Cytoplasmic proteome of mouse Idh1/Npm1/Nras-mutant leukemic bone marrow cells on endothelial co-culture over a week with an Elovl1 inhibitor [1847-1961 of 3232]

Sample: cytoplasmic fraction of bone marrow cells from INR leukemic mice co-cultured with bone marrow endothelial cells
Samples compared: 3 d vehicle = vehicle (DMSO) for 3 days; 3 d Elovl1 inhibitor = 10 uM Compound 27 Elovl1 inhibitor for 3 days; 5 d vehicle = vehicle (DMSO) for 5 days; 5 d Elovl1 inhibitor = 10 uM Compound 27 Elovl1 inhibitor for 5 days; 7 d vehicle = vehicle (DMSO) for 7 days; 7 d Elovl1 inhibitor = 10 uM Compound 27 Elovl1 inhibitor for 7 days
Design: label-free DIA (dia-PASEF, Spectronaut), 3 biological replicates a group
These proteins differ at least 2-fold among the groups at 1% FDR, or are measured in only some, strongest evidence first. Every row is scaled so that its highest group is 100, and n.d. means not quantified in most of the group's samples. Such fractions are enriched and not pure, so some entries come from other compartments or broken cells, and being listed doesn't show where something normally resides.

Chtf8 (Chromosome transmission fidelity protein 8 homolog); 3 d vehicle = 97, 3 d Elovl1 inhibitor = 100, 5 d vehicle = 80, 5 d Elovl1 inhibitor = 47, 7 d vehicle = 47, 7 d Elovl1 inhibitor = 23
Gna14 (Guanine nucleotide-binding protein subunit alpha-14); 3 d vehicle = 47, 3 d Elovl1 inhibitor = 48, 5 d vehicle = 89, 5 d Elovl1 inhibitor = 57, 7 d vehicle = 100, 7 d Elovl1 inhibitor = 42
Sla2 (Src-like-adapter 2); 3 d vehicle = 100, 3 d Elovl1 inhibitor = 86, 5 d vehicle = 82, 5 d Elovl1 inhibitor = 42, 7 d vehicle = 35, 7 d Elovl1 inhibitor = 27
Pisd (Phosphatidylserine decarboxylase proenzyme, mitochondrial); 3 d vehicle = 29, 3 d Elovl1 inhibitor = 77, 5 d vehicle = 50, 5 d Elovl1 inhibitor = 86, 7 d vehicle = 88, 7 d Elovl1 inhibitor = 100
Clec10a (C-type lectin domain family 10 member A); 3 d vehicle = 84, 3 d Elovl1 inhibitor = 100, 5 d vehicle = 30, 5 d Elovl1 inhibitor = 46, 7 d vehicle = 47, 7 d Elovl1 inhibitor = 66
Ncor1 (Nuclear receptor corepressor 1); 3 d vehicle = 100, 3 d Elovl1 inhibitor = 70, 5 d vehicle = 79, 5 d Elovl1 inhibitor = 49, 7 d vehicle = 64, 7 d Elovl1 inhibitor = 43
Unc93b1 (Protein unc-93 homolog B1); 3 d vehicle = 35, 3 d Elovl1 inhibitor = 40, 5 d vehicle = 34, 5 d Elovl1 inhibitor = 58, 7 d vehicle = 78, 7 d Elovl1 inhibitor = 100
Utp6 (U3 small nucleolar RNA-associated protein 6 homolog); 3 d vehicle = 91, 3 d Elovl1 inhibitor = 100, 5 d vehicle = 52, 5 d Elovl1 inhibitor = 43, 7 d vehicle = 36, 7 d Elovl1 inhibitor = 39
Lyrm4 (LYR motif-containing protein 4); 3 d vehicle = 67, 3 d Elovl1 inhibitor = 100, 5 d vehicle = 98, 5 d Elovl1 inhibitor = 73, 7 d vehicle = 31, 7 d Elovl1 inhibitor = 60
Trappc14 (Trafficking protein particle complex subunit 14); 3 d vehicle = 47, 3 d Elovl1 inhibitor = 44, 5 d vehicle = 71, 5 d Elovl1 inhibitor = 55, 7 d vehicle = 100, 7 d Elovl1 inhibitor = 81
Hdgfl2 (Hepatoma-derived growth factor-related protein 2); 3 d vehicle = 100, 3 d Elovl1 inhibitor = 85, 5 d vehicle = 89, 5 d Elovl1 inhibitor = 69, 7 d vehicle = 70, 7 d Elovl1 inhibitor = 47
Gps2 (G protein pathway suppressor 2); 3 d vehicle = 100, 3 d Elovl1 inhibitor = 64, 5 d vehicle = 71, 5 d Elovl1 inhibitor = 45, 7 d vehicle = 54, 7 d Elovl1 inhibitor = 34
Mtus1 (Microtubule-associated tumor suppressor 1 homolog); 3 d vehicle = 44, 3 d Elovl1 inhibitor = 35, 5 d vehicle = 100, 5 d Elovl1 inhibitor = 46, 7 d vehicle = 94, 7 d Elovl1 inhibitor = 35
Mad2l2 (Mitotic spindle assembly checkpoint protein MAD2B); 3 d vehicle = 100, 3 d Elovl1 inhibitor = 95, 5 d vehicle = 72, 5 d Elovl1 inhibitor = 60, 7 d vehicle = 61, 7 d Elovl1 inhibitor = 40
Clec2d (C-type lectin domain family 2 member D); 3 d vehicle = 36, 3 d Elovl1 inhibitor = 36, 5 d vehicle = 44, 5 d Elovl1 inhibitor = 72, 7 d vehicle = 60, 7 d Elovl1 inhibitor = 100
Tpp1 (Tripeptidyl-peptidase 1); 3 d vehicle = 47, 3 d Elovl1 inhibitor = 76, 5 d vehicle = 42, 5 d Elovl1 inhibitor = 93, 7 d vehicle = 50, 7 d Elovl1 inhibitor = 100
Als2 (Alsin); 3 d vehicle = 100, 3 d Elovl1 inhibitor = 71, 5 d vehicle = 59, 5 d Elovl1 inhibitor = 54, 7 d vehicle = 42, 7 d Elovl1 inhibitor = 60
Nsf (Vesicle-fusing ATPase); 3 d vehicle = 45, 3 d Elovl1 inhibitor = 49, 5 d vehicle = 52, 5 d Elovl1 inhibitor = 74, 7 d vehicle = 83, 7 d Elovl1 inhibitor = 100
Rfwd3 (E3 ubiquitin-protein ligase RFWD3); 3 d vehicle = 100, 3 d Elovl1 inhibitor = 94, 5 d vehicle = 57, 5 d Elovl1 inhibitor = 50, 7 d vehicle = 48, 7 d Elovl1 inhibitor = 40
Cept1 (Choline/ethanolaminephosphotransferase 1); 3 d vehicle = 29, 3 d Elovl1 inhibitor = 55, 5 d vehicle = 24, 5 d Elovl1 inhibitor = 56, 7 d vehicle = 29, 7 d Elovl1 inhibitor = 100
Cgas (Cyclic GMP-AMP synthase); 3 d vehicle = 74, 3 d Elovl1 inhibitor = 100, 5 d vehicle = 45, 5 d Elovl1 inhibitor = 72, 7 d vehicle = 42, 7 d Elovl1 inhibitor = 49
Mapk8ip3 (C-Jun-amino-terminal kinase-interacting protein 3); 3 d vehicle = 43, 3 d Elovl1 inhibitor = 41, 5 d vehicle = 87, 5 d Elovl1 inhibitor = 57, 7 d vehicle = 100, 7 d Elovl1 inhibitor = 56
Nedd4l (E3 ubiquitin-protein ligase NEDD4-like); 3 d vehicle = 53, 3 d Elovl1 inhibitor = 49, 5 d vehicle = 57, 5 d Elovl1 inhibitor = 78, 7 d vehicle = 72, 7 d Elovl1 inhibitor = 100
Vps13a (Intermembrane lipid transfer protein VPS13A); 3 d vehicle = 100, 3 d Elovl1 inhibitor = 99, 5 d vehicle = 95, 5 d Elovl1 inhibitor = 71, 7 d vehicle = 90, 7 d Elovl1 inhibitor = 46
Itpk1 (Inositol-tetrakisphosphate 1-kinase); 3 d vehicle = 100, 3 d Elovl1 inhibitor = 89, 5 d vehicle = 68, 5 d Elovl1 inhibitor = 64, 7 d vehicle = 62, 7 d Elovl1 inhibitor = 49
Trir (Telomerase RNA component interacting RNase); 3 d vehicle = 100, 3 d Elovl1 inhibitor = 87, 5 d vehicle = 72, 5 d Elovl1 inhibitor = 65, 7 d vehicle = 58, 7 d Elovl1 inhibitor = 37
Bcl7c (B-cell CLL/lymphoma 7 protein family member C); 3 d vehicle = 98, 3 d Elovl1 inhibitor = 100, 5 d vehicle = 48, 5 d Elovl1 inhibitor = 41, 7 d vehicle = 36, 7 d Elovl1 inhibitor = 38
Smyd2 (N-lysine methyltransferase SMYD2); 3 d vehicle = 86, 3 d Elovl1 inhibitor = 100, 5 d vehicle = 59, 5 d Elovl1 inhibitor = 71, 7 d vehicle = 47, 7 d Elovl1 inhibitor = 38
Atg16l1 (Autophagy-related protein 16-1); 3 d vehicle = 54, 3 d Elovl1 inhibitor = 49, 5 d vehicle = 71, 5 d Elovl1 inhibitor = 79, 7 d vehicle = 94, 7 d Elovl1 inhibitor = 100
Cp (Ceruloplasmin); 3 d vehicle = n.d., 3 d Elovl1 inhibitor = 20, 5 d vehicle = n.d., 5 d Elovl1 inhibitor = 84, 7 d vehicle = 39, 7 d Elovl1 inhibitor = 100
Mta1 (Metastasis-associated protein MTA1); 3 d vehicle = 94, 3 d Elovl1 inhibitor = 100, 5 d vehicle = 53, 5 d Elovl1 inhibitor = 51, 7 d vehicle = 35, 7 d Elovl1 inhibitor = 42
Lxn (Latexin); 3 d vehicle = 52, 3 d Elovl1 inhibitor = 46, 5 d vehicle = 75, 5 d Elovl1 inhibitor = 79, 7 d vehicle = 100, 7 d Elovl1 inhibitor = 93
Plaat3 (Phospholipase A and acyltransferase 3); 3 d vehicle = 100, 3 d Elovl1 inhibitor = 93, 5 d vehicle = 84, 5 d Elovl1 inhibitor = 50, 7 d vehicle = 84, 7 d Elovl1 inhibitor = 41
Twf2 (Twinfilin-2); 3 d vehicle = 58, 3 d Elovl1 inhibitor = 50, 5 d vehicle = 70, 5 d Elovl1 inhibitor = 67, 7 d vehicle = 100, 7 d Elovl1 inhibitor = 85
Mettl16 (RNA N(6)-adenosine-methyltransferase METTL16); 3 d vehicle = 100, 3 d Elovl1 inhibitor = 95, 5 d vehicle = 76, 5 d Elovl1 inhibitor = 55, 7 d vehicle = 57, 7 d Elovl1 inhibitor = 46
Hdac1 (Histone deacetylase 1); 3 d vehicle = 92, 3 d Elovl1 inhibitor = 100, 5 d vehicle = 68, 5 d Elovl1 inhibitor = 58, 7 d vehicle = 55, 7 d Elovl1 inhibitor = 44
Rpl22l1 (Ribosomal protein eL22-like 1); 3 d vehicle = 87, 3 d Elovl1 inhibitor = 100, 5 d vehicle = 59, 5 d Elovl1 inhibitor = 92, 7 d vehicle = 44, 7 d Elovl1 inhibitor = 48
Zmym2 (Zinc finger MYM-type protein 2); 3 d vehicle = 100, 3 d Elovl1 inhibitor = 95, 5 d vehicle = 80, 5 d Elovl1 inhibitor = 59, 7 d vehicle = 57, 7 d Elovl1 inhibitor = 44
Capzb (F-actin-capping protein subunit beta); 3 d vehicle = 58, 3 d Elovl1 inhibitor = 49, 5 d vehicle = 73, 5 d Elovl1 inhibitor = 73, 7 d vehicle = 100, 7 d Elovl1 inhibitor = 93
Vasp (Vasodilator-stimulated phosphoprotein); 3 d vehicle = 48, 3 d Elovl1 inhibitor = 44, 5 d vehicle = 66, 5 d Elovl1 inhibitor = 67, 7 d vehicle = 100, 7 d Elovl1 inhibitor = 74
Rabif (Guanine nucleotide exchange factor MSS4); 3 d vehicle = 49, 3 d Elovl1 inhibitor = 41, 5 d vehicle = 62, 5 d Elovl1 inhibitor = 66, 7 d vehicle = 100, 7 d Elovl1 inhibitor = 93
Tango2 (Transport and Golgi organization 2 homolog); 3 d vehicle = 50, 3 d Elovl1 inhibitor = 47, 5 d vehicle = 57, 5 d Elovl1 inhibitor = 67, 7 d vehicle = 82, 7 d Elovl1 inhibitor = 100
Bag4 (BAG family molecular chaperone regulator 4); 3 d vehicle = 100, 3 d Elovl1 inhibitor = 74, 5 d vehicle = 86, 5 d Elovl1 inhibitor = 57, 7 d vehicle = 66, 7 d Elovl1 inhibitor = 46
Supt20h (Transcription factor SPT20 homolog); 3 d vehicle = 100, 3 d Elovl1 inhibitor = 71, 5 d vehicle = 75, 5 d Elovl1 inhibitor = 39, 7 d vehicle = 49, 7 d Elovl1 inhibitor = 38
Tmod1 (Tropomodulin-1); 3 d vehicle = 37, 3 d Elovl1 inhibitor = 46, 5 d vehicle = 52, 5 d Elovl1 inhibitor = 83, 7 d vehicle = 49, 7 d Elovl1 inhibitor = 100
Gmppb (Mannose-1-phosphate guanylyltransferase catalytic subunit beta); 3 d vehicle = 48, 3 d Elovl1 inhibitor = 48, 5 d vehicle = 66, 5 d Elovl1 inhibitor = 76, 7 d vehicle = 82, 7 d Elovl1 inhibitor = 100
Wiz (Protein Wiz); 3 d vehicle = 91, 3 d Elovl1 inhibitor = 100, 5 d vehicle = 45, 5 d Elovl1 inhibitor = 49, 7 d vehicle = 37, 7 d Elovl1 inhibitor = 41
N4bp2l2 (NEDD4-binding protein 2-like 2); 3 d vehicle = 100, 3 d Elovl1 inhibitor = 82, 5 d vehicle = 59, 5 d Elovl1 inhibitor = 53, 7 d vehicle = 42, 7 d Elovl1 inhibitor = 29
Brms1l (Breast cancer metastasis-suppressor 1-like protein); 3 d vehicle = 100, 3 d Elovl1 inhibitor = 88, 5 d vehicle = 78, 5 d Elovl1 inhibitor = 57, 7 d vehicle = 52, 7 d Elovl1 inhibitor = 37
Apobec3 (DNA dC->dU-editing enzyme APOBEC-3); 3 d vehicle = 90, 3 d Elovl1 inhibitor = 86, 5 d vehicle = 100, 5 d Elovl1 inhibitor = 78, 7 d vehicle = 83, 7 d Elovl1 inhibitor = 47
Rad51d (DNA repair protein RAD51 homolog 4); 3 d vehicle = 100, 3 d Elovl1 inhibitor = 89, 5 d vehicle = 79, 5 d Elovl1 inhibitor = 56, 7 d vehicle = 65, 7 d Elovl1 inhibitor = 43
Ppl (Periplakin); 3 d vehicle = 75, 3 d Elovl1 inhibitor = 81, 5 d vehicle = 100, 5 d Elovl1 inhibitor = 94, 7 d vehicle = 54, 7 d Elovl1 inhibitor = 44
H3-5/H3-3a (Histone H3.3C); 3 d vehicle = 100, 3 d Elovl1 inhibitor = 96, 5 d vehicle = 85, 5 d Elovl1 inhibitor = 60, 7 d vehicle = 35, 7 d Elovl1 inhibitor = 55
Ccnl1 (Cyclin-L1); 3 d vehicle = 100, 3 d Elovl1 inhibitor = 88, 5 d vehicle = 74, 5 d Elovl1 inhibitor = 49, 7 d vehicle = 68, 7 d Elovl1 inhibitor = 37
Atp6v0c (V-type proton ATPase 16 kDa proteolipid subunit c); 3 d vehicle = 38, 3 d Elovl1 inhibitor = 65, 5 d vehicle = 33, 5 d Elovl1 inhibitor = 60, 7 d vehicle = 55, 7 d Elovl1 inhibitor = 100
Usp3 (Ubiquitin carboxyl-terminal hydrolase 3); 3 d vehicle = 95, 3 d Elovl1 inhibitor = 100, 5 d vehicle = 61, 5 d Elovl1 inhibitor = 65, 7 d vehicle = 38, 7 d Elovl1 inhibitor = 39
Fbxo38 (F-box only protein 38); 3 d vehicle = 87, 3 d Elovl1 inhibitor = 100, 5 d vehicle = 64, 5 d Elovl1 inhibitor = 68, 7 d vehicle = 44, 7 d Elovl1 inhibitor = 47
Rbm41 (RNA-binding protein 41); 3 d vehicle = 100, 3 d Elovl1 inhibitor = 72, 5 d vehicle = 87, 5 d Elovl1 inhibitor = 38, 7 d vehicle = 55, 7 d Elovl1 inhibitor = 38
Tpr (Nucleoprotein TPR); 3 d vehicle = 100, 3 d Elovl1 inhibitor = 98, 5 d vehicle = 83, 5 d Elovl1 inhibitor = 65, 7 d vehicle = 66, 7 d Elovl1 inhibitor = 49
Hmg20a (High mobility group protein 20A); 3 d vehicle = 100, 3 d Elovl1 inhibitor = 81, 5 d vehicle = 93, 5 d Elovl1 inhibitor = 47, 7 d vehicle = 71, 7 d Elovl1 inhibitor = 38
Tuba8 (Tubulin alpha-8 chain); 3 d vehicle = 87, 3 d Elovl1 inhibitor = 72, 5 d vehicle = 100, 5 d Elovl1 inhibitor = 57, 7 d vehicle = 89, 7 d Elovl1 inhibitor = 48
Tor1aip1 (Torsin-1A-interacting protein 1); 3 d vehicle = 25, 3 d Elovl1 inhibitor = 59, 5 d vehicle = 39, 5 d Elovl1 inhibitor = 66, 7 d vehicle = 50, 7 d Elovl1 inhibitor = 100
Pbx3 (Pre-B-cell leukemia transcription factor 3); 3 d vehicle = 100, 3 d Elovl1 inhibitor = 93, 5 d vehicle = 65, 5 d Elovl1 inhibitor = 47, 7 d vehicle = 37, 7 d Elovl1 inhibitor = 27
Prmt1 (Protein arginine N-methyltransferase 1); 3 d vehicle = 92, 3 d Elovl1 inhibitor = 100, 5 d vehicle = 77, 5 d Elovl1 inhibitor = 71, 7 d vehicle = 62, 7 d Elovl1 inhibitor = 49
Prdx3 (Thioredoxin-dependent peroxide reductase, mitochondrial); 3 d vehicle = 38, 3 d Elovl1 inhibitor = 53, 5 d vehicle = 73, 5 d Elovl1 inhibitor = 100, 7 d vehicle = 63, 7 d Elovl1 inhibitor = 91
Med24 (Mediator of RNA polymerase II transcription subunit 24); 3 d vehicle = 100, 3 d Elovl1 inhibitor = 95, 5 d vehicle = 98, 5 d Elovl1 inhibitor = 52, 7 d vehicle = 68, 7 d Elovl1 inhibitor = 42
Ralb (Ras-related protein Ral-B); 3 d vehicle = 41, 3 d Elovl1 inhibitor = 57, 5 d vehicle = 55, 5 d Elovl1 inhibitor = 80, 7 d vehicle = 73, 7 d Elovl1 inhibitor = 100
Cpq (Carboxypeptidase Q); 3 d vehicle = 41, 3 d Elovl1 inhibitor = 60, 5 d vehicle = 77, 5 d Elovl1 inhibitor = 100, 7 d vehicle = 85, 7 d Elovl1 inhibitor = 88
Ppp1r10 (Serine/threonine-protein phosphatase 1 regulatory subunit 10); 3 d vehicle = 93, 3 d Elovl1 inhibitor = 100, 5 d vehicle = 60, 5 d Elovl1 inhibitor = 55, 7 d vehicle = 56, 7 d Elovl1 inhibitor = 36
Rusc2 (AP-4 complex accessory subunit RUSC2); 3 d vehicle = 31, 3 d Elovl1 inhibitor = 38, 5 d vehicle = 59, 5 d Elovl1 inhibitor = 88, 7 d vehicle = 76, 7 d Elovl1 inhibitor = 100
Fam89b (Leucine repeat adapter protein 25); 3 d vehicle = 45, 3 d Elovl1 inhibitor = 41, 5 d vehicle = 51, 5 d Elovl1 inhibitor = 62, 7 d vehicle = 66, 7 d Elovl1 inhibitor = 100
Alpk1 (Alpha-protein kinase 1); 3 d vehicle = 43, 3 d Elovl1 inhibitor = 40, 5 d vehicle = 71, 5 d Elovl1 inhibitor = 77, 7 d vehicle = 100, 7 d Elovl1 inhibitor = 81
Cs (Citrate synthase, mitochondrial); 3 d vehicle = 66, 3 d Elovl1 inhibitor = 100, 5 d vehicle = 99, 5 d Elovl1 inhibitor = 80, 7 d vehicle = 35, 7 d Elovl1 inhibitor = 54
Arid1a (AT-rich interactive domain-containing protein 1A); 3 d vehicle = 100, 3 d Elovl1 inhibitor = 88, 5 d vehicle = 42, 5 d Elovl1 inhibitor = 42, 7 d vehicle = 39, 7 d Elovl1 inhibitor = 44
Snrnp40 (U5 small nuclear ribonucleoprotein 40 kDa protein); 3 d vehicle = 100, 3 d Elovl1 inhibitor = 84, 5 d vehicle = 76, 5 d Elovl1 inhibitor = 48, 7 d vehicle = 65, 7 d Elovl1 inhibitor = 46
Lin9 (Protein lin-9 homolog); 3 d vehicle = 100, 3 d Elovl1 inhibitor = 80, 5 d vehicle = 73, 5 d Elovl1 inhibitor = 63, 7 d vehicle = 44, 7 d Elovl1 inhibitor = 39
Phykpl (5-phosphohydroxy-L-lysine phospho-lyase); 3 d vehicle = 59, 3 d Elovl1 inhibitor = 50, 5 d vehicle = 86, 5 d Elovl1 inhibitor = 62, 7 d vehicle = 100, 7 d Elovl1 inhibitor = 67
Mier2 (Mesoderm induction early response protein 2); 3 d vehicle = 100, 3 d Elovl1 inhibitor = 97, 5 d vehicle = 44, 5 d Elovl1 inhibitor = 68, 7 d vehicle = 46, 7 d Elovl1 inhibitor = 38
Hmgb2 (High mobility group protein B2); 3 d vehicle = 100, 3 d Elovl1 inhibitor = 67, 5 d vehicle = 99, 5 d Elovl1 inhibitor = 52, 7 d vehicle = 72, 7 d Elovl1 inhibitor = 41
Rap2b (Ras-related protein Rap-2b); 3 d vehicle = 36, 3 d Elovl1 inhibitor = 42, 5 d vehicle = 45, 5 d Elovl1 inhibitor = 67, 7 d vehicle = 79, 7 d Elovl1 inhibitor = 100
Pcif1 (mRNA (2'-O-methyladenosine-N(6)-)-methyltransferase); 3 d vehicle = 100, 3 d Elovl1 inhibitor = 68, 5 d vehicle = 90, 5 d Elovl1 inhibitor = 46, 7 d vehicle = 92, 7 d Elovl1 inhibitor = 56
Ticam1 (TIR domain-containing adapter molecule 1); 3 d vehicle = 44, 3 d Elovl1 inhibitor = 49, 5 d vehicle = 51, 5 d Elovl1 inhibitor = 86, 7 d vehicle = 81, 7 d Elovl1 inhibitor = 100
Prpf3 (U4/U6 small nuclear ribonucleoprotein Prp3); 3 d vehicle = 100, 3 d Elovl1 inhibitor = 80, 5 d vehicle = 72, 5 d Elovl1 inhibitor = 52, 7 d vehicle = 61, 7 d Elovl1 inhibitor = 42
Coro2a (Coronin-2A); 3 d vehicle = 52, 3 d Elovl1 inhibitor = 48, 5 d vehicle = 60, 5 d Elovl1 inhibitor = 72, 7 d vehicle = 87, 7 d Elovl1 inhibitor = 100
Map2k6 (Dual specificity mitogen-activated protein kinase kinase 6); 3 d vehicle = 77, 3 d Elovl1 inhibitor = 60, 5 d vehicle = 100, 5 d Elovl1 inhibitor = 53, 7 d vehicle = 92, 7 d Elovl1 inhibitor = 47
Phf5a (PHD finger-like domain-containing protein 5A); 3 d vehicle = 100, 3 d Elovl1 inhibitor = 80, 5 d vehicle = 72, 5 d Elovl1 inhibitor = 48, 7 d vehicle = 55, 7 d Elovl1 inhibitor = 41
Smad3 (Mothers against decapentaplegic homolog 3); 3 d vehicle = 82, 3 d Elovl1 inhibitor = 100, 5 d vehicle = 69, 5 d Elovl1 inhibitor = 86, 7 d vehicle = 43, 7 d Elovl1 inhibitor = 59
Snx20 (Sorting nexin-20); 3 d vehicle = 48, 3 d Elovl1 inhibitor = 48, 5 d vehicle = 70, 5 d Elovl1 inhibitor = 75, 7 d vehicle = 100, 7 d Elovl1 inhibitor = 83
Cirbp (Cold-inducible RNA-binding protein); 3 d vehicle = 100, 3 d Elovl1 inhibitor = 80, 5 d vehicle = 81, 5 d Elovl1 inhibitor = 64, 7 d vehicle = 51, 7 d Elovl1 inhibitor = 45
Nsun2 (RNA cytosine C(5)-methyltransferase NSUN2); 3 d vehicle = 100, 3 d Elovl1 inhibitor = 89, 5 d vehicle = 97, 5 d Elovl1 inhibitor = 65, 7 d vehicle = 77, 7 d Elovl1 inhibitor = 49
Ssh1 (Protein phosphatase Slingshot homolog 1); 3 d vehicle = 52, 3 d Elovl1 inhibitor = 49, 5 d vehicle = 71, 5 d Elovl1 inhibitor = 70, 7 d vehicle = 99, 7 d Elovl1 inhibitor = 100
Arpc3 (Actin-related protein 2/3 complex subunit 3); 3 d vehicle = 56, 3 d Elovl1 inhibitor = 48, 5 d vehicle = 72, 5 d Elovl1 inhibitor = 78, 7 d vehicle = 100, 7 d Elovl1 inhibitor = 97
Aprt (Adenine phosphoribosyltransferase); 3 d vehicle = 56, 3 d Elovl1 inhibitor = 49, 5 d vehicle = 75, 5 d Elovl1 inhibitor = 68, 7 d vehicle = 100, 7 d Elovl1 inhibitor = 87
Gab2 (GRB2-associated-binding protein 2); 3 d vehicle = 49, 3 d Elovl1 inhibitor = 43, 5 d vehicle = 66, 5 d Elovl1 inhibitor = 78, 7 d vehicle = 80, 7 d Elovl1 inhibitor = 100
Nup133 (Nuclear pore complex protein Nup133); 3 d vehicle = 91, 3 d Elovl1 inhibitor = 100, 5 d vehicle = 66, 5 d Elovl1 inhibitor = 67, 7 d vehicle = 58, 7 d Elovl1 inhibitor = 45
Ring1 (E3 ubiquitin-protein ligase RING1); 3 d vehicle = 100, 3 d Elovl1 inhibitor = 90, 5 d vehicle = 65, 5 d Elovl1 inhibitor = 48, 7 d vehicle = 52, 7 d Elovl1 inhibitor = 39
Rrn3 (RNA polymerase I-specific transcription initiation factor RRN3); 3 d vehicle = 80, 3 d Elovl1 inhibitor = 100, 5 d vehicle = 42, 5 d Elovl1 inhibitor = 51, 7 d vehicle = 39, 7 d Elovl1 inhibitor = 40
Rtf1 (RNA polymerase-associated protein RTF1 homolog); 3 d vehicle = 100, 3 d Elovl1 inhibitor = 75, 5 d vehicle = 83, 5 d Elovl1 inhibitor = 57, 7 d vehicle = 67, 7 d Elovl1 inhibitor = 49
Fry (Protein furry homolog); 3 d vehicle = 48, 3 d Elovl1 inhibitor = 44, 5 d vehicle = 64, 5 d Elovl1 inhibitor = 78, 7 d vehicle = 100, 7 d Elovl1 inhibitor = 83
Znhit3 (Zinc finger HIT domain-containing protein 3); 3 d vehicle = 100, 3 d Elovl1 inhibitor = 98, 5 d vehicle = 58, 5 d Elovl1 inhibitor = 58, 7 d vehicle = 43, 7 d Elovl1 inhibitor = 38
Trmt2a (tRNA (uracil-5-)-methyltransferase homolog A); 3 d vehicle = 100, 3 d Elovl1 inhibitor = 88, 5 d vehicle = 85, 5 d Elovl1 inhibitor = 61, 7 d vehicle = 65, 7 d Elovl1 inhibitor = 44
Cpsf4 (Cleavage and polyadenylation specificity factor subunit 4); 3 d vehicle = 99, 3 d Elovl1 inhibitor = 100, 5 d vehicle = 77, 5 d Elovl1 inhibitor = 57, 7 d vehicle = 69, 7 d Elovl1 inhibitor = 43
Rnaseh1 (Ribonuclease H1); 3 d vehicle = 100, 3 d Elovl1 inhibitor = 67, 5 d vehicle = 72, 5 d Elovl1 inhibitor = 39, 7 d vehicle = 57, 7 d Elovl1 inhibitor = 48
Pfn1 (Profilin-1); 3 d vehicle = 50, 3 d Elovl1 inhibitor = 46, 5 d vehicle = 55, 5 d Elovl1 inhibitor = 73, 7 d vehicle = 87, 7 d Elovl1 inhibitor = 100
Dhx40 (Probable ATP-dependent RNA helicase DHX40); 3 d vehicle = 100, 3 d Elovl1 inhibitor = 75, 5 d vehicle = 59, 5 d Elovl1 inhibitor = 49, 7 d vehicle = 35, 7 d Elovl1 inhibitor = 35
Slirp (SRA stem-loop-interacting RNA-binding protein, mitochondrial); 3 d vehicle = 94, 3 d Elovl1 inhibitor = 100, 5 d vehicle = 96, 5 d Elovl1 inhibitor = 49, 7 d vehicle = 28, 7 d Elovl1 inhibitor = 55
Kyat3 (Kynurenine--oxoglutarate transaminase 3); 3 d vehicle = 82, 3 d Elovl1 inhibitor = 79, 5 d vehicle = 100, 5 d Elovl1 inhibitor = 73, 7 d vehicle = 73, 7 d Elovl1 inhibitor = 49
Phrf1 (PHD and RING finger domain-containing protein 1); 3 d vehicle = 96, 3 d Elovl1 inhibitor = 100, 5 d vehicle = 92, 5 d Elovl1 inhibitor = 54, 7 d vehicle = 57, 7 d Elovl1 inhibitor = 40
Dnm1 (Dynamin-1); 3 d vehicle = 44, 3 d Elovl1 inhibitor = 35, 5 d vehicle = 87, 5 d Elovl1 inhibitor = 71, 7 d vehicle = 95, 7 d Elovl1 inhibitor = 100
Strn (Striatin); 3 d vehicle = 50, 3 d Elovl1 inhibitor = 63, 5 d vehicle = 53, 5 d Elovl1 inhibitor = 78, 7 d vehicle = 71, 7 d Elovl1 inhibitor = 100
Gsap (Gamma-secretase-activating protein); 3 d vehicle = 40, 3 d Elovl1 inhibitor = 57, 5 d vehicle = 36, 5 d Elovl1 inhibitor = 100, 7 d vehicle = 71, 7 d Elovl1 inhibitor = 81
Serpinh1 (Serpin H1); 3 d vehicle = 63, 3 d Elovl1 inhibitor = 94, 5 d vehicle = 50, 5 d Elovl1 inhibitor = 95, 7 d vehicle = 44, 7 d Elovl1 inhibitor = 100
Mettl1 (tRNA (guanine-N(7)-)-methyltransferase); 3 d vehicle = 100, 3 d Elovl1 inhibitor = 81, 5 d vehicle = 76, 5 d Elovl1 inhibitor = 61, 7 d vehicle = 58, 7 d Elovl1 inhibitor = 37
Prdx4 (Peroxiredoxin-4); 3 d vehicle = 26, 3 d Elovl1 inhibitor = 51, 5 d vehicle = 47, 5 d Elovl1 inhibitor = 85, 7 d vehicle = 50, 7 d Elovl1 inhibitor = 100
Ubl3 (Ubiquitin-like protein 3); 3 d vehicle = 34, 3 d Elovl1 inhibitor = 44, 5 d vehicle = 46, 5 d Elovl1 inhibitor = 75, 7 d vehicle = 56, 7 d Elovl1 inhibitor = 100